# Proteome of Pseudomonas fluorescens 2P24 wild type and mexEF-oprN, pcoI and pcoR deletion mutants

Pseudomonas fluorescens 2P24 is a root-colonising biocontrol bacterium whose production of the antibiotic mupirocin depends on the PcoR/PcoI quorum-sensing system. PcoI synthesises N-acylhomoserine lactone (AHL) signals, and PcoR is the receptor that responds to them. MexEF-OprN is a resistance-nodulation-division efflux pump thought to export AHLs; it is repressed by the flavonoid-sensing regulator AefR. Unexpectedly, in this strain deleting mexEF-oprN lowered rather than raised quorum-sensing activity and mupirocin production, apparently because the AHL-degrading enzymes PvdQ and MupX were induced. Whole cells of the wild type and of deletion mutants of mexEF-oprN, pcoI and pcoR were grown in King's B medium and harvested at early stationary phase.

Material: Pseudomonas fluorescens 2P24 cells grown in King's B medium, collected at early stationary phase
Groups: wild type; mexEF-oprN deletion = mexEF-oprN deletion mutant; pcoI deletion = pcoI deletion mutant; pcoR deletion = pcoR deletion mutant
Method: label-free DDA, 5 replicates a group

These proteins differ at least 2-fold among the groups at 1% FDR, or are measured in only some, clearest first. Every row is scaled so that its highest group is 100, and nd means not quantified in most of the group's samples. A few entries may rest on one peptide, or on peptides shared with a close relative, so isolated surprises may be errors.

Genome1_01618 flagellin (2735115365): wild type = 32, mexEF-oprN deletion = <1, pcoI deletion = <1, pcoR deletion = 100; Genome1_00167 Response regulator receiver domain-containing protein (2735113915): wild type = 34, mexEF-oprN deletion = 1, pcoI deletion = <1, pcoR deletion = 100; Genome1_00516 Protein of unknown function (DUF2846) (2735114264): wild type = 25, mexEF-oprN deletion = 1, pcoI deletion = nd, pcoR deletion = 100; Genome1_04412 hypothetical protein (2735118159): wild type = 26, mexEF-oprN deletion = 2, pcoI deletion = 4, pcoR deletion = 100; Genome1_01621 flagellar protein FliS (2735115368): wild type = 5, mexEF-oprN deletion = 3, pcoI deletion = nd, pcoR deletion = 100; Genome1_00369 hypothetical protein (2735114117): wild type = 51, mexEF-oprN deletion = 6, pcoI deletion = 45, pcoR deletion = 100; Genome1_01321 hemoglobin/transferrin/lactoferrin receptor protein (2735115068): wild type = nd, mexEF-oprN deletion = 100, pcoI deletion = 61, pcoR deletion = 8; Genome1_03305 heat shock protein Hsp20 (2735117052): wild type = 18, mexEF-oprN deletion = 100, pcoI deletion = 85, pcoR deletion = 34; Genome1_01619 flagellar protein FlaG (2735115366): wild type = 23, mexEF-oprN deletion = 7, pcoI deletion = nd, pcoR deletion = 100; Genome1_03312 Acetyltransferase (GNAT) family protein (2735117059): wild type = 12, mexEF-oprN deletion = 100, pcoI deletion = 65, pcoR deletion = 29; Genome1_03617 Nucleoside-diphosphate-sugar epimerase (2735117364): wild type = 100, mexEF-oprN deletion = 4, pcoI deletion = nd, pcoR deletion = nd; Genome1_05007 hypothetical protein (2735118754): wild type = 32, mexEF-oprN deletion = 11, pcoI deletion = 22, pcoR deletion = 100; Genome1_02382 methyl-accepting chemotaxis protein (2735116129): wild type = 22, mexEF-oprN deletion = nd, pcoI deletion = nd, pcoR deletion = 100; Genome1_00460 methyl-accepting chemotaxis protein (2735114208): wild type = 41, mexEF-oprN deletion = 19, pcoI deletion = 17, pcoR deletion = 100; Genome1_04042 outer-membrane receptor for ferric coprogen and ferric-rhodotorulic acid (2735117789): wild type = 28, mexEF-oprN deletion = 100, pcoI deletion = 52, pcoR deletion = 30.
Genome1_04486 Arc-like DNA binding domain-containing protein (2735118233): wild type = 53, mexEF-oprN deletion = 100, pcoI deletion = 83, pcoR deletion = 14; Genome1_04645 starvation-inducible DNA-binding protein (2735118392): wild type = 12, mexEF-oprN deletion = 56, pcoI deletion = 49, pcoR deletion = 100; Genome1_01808 CheW protein (2735115555): wild type = 14, mexEF-oprN deletion = nd, pcoI deletion = nd, pcoR deletion = 100; Genome1_05440 putative serine protein kinase PrkA (2735119187): wild type = 13, mexEF-oprN deletion = 88, pcoI deletion = 100, pcoR deletion = 52; Genome1_00279 Outer membrane protein TolC (2735114027): wild type = 62, mexEF-oprN deletion = 31, pcoI deletion = 42, pcoR deletion = 100; Genome1_00275 Microcystin-dependent protein (2735114023): wild type = 12, mexEF-oprN deletion = 100, pcoI deletion = 89, pcoR deletion = 66; Genome1_01925 methyl-accepting chemotaxis sensory transducer with Pas/Pac sensor (2735115672): wild type = 48, mexEF-oprN deletion = 27, pcoI deletion = 29, pcoR deletion = 100; Genome1_02916 Short-chain dehydrogenase involved in D-alanine esterification of teichoic acids (2735116663): wild type = 33, mexEF-oprN deletion = 100, pcoI deletion = 38, pcoR deletion = 28; Genome1_00554 methyl-accepting chemotaxis protein (2735114302): wild type = 46, mexEF-oprN deletion = 27, pcoI deletion = 25, pcoR deletion = 100; Genome1_03832 methyl-accepting chemotaxis sensory transducer with Cache sensor (2735117579): wild type = 48, mexEF-oprN deletion = 27, pcoI deletion = 26, pcoR deletion = 100; Genome1_05894 tssC type VI secretion system protein ImpC (2735119641): wild type = 78, mexEF-oprN deletion = 93, pcoI deletion = 100, pcoR deletion = 44; Genome1_02383 two-component system chemotaxis family sensor kinase CheA (2735116130): wild type = 37, mexEF-oprN deletion = nd, pcoI deletion = nd, pcoR deletion = 100; Genome1_03417 Outer membrane receptor proteins mostly Fe transport (2735117164): wild type = 49, mexEF-oprN deletion = 100, pcoI deletion = 66, pcoR deletion = 47.

Flagellar proteins (flagellin, FliS, FlaG), CheW and several methyl-accepting chemotaxis receptors are highest in the pcoR mutant. Flagellin sits near 1% of its peak in the mexEF-oprN and pcoI mutants. Several outer-membrane iron-uptake receptors, including a hemoglobin/transferrin/lactoferrin receptor and a ferric coprogen receptor, peak in the mexEF-oprN mutant instead, which suggests altered iron acquisition when the pump is missing.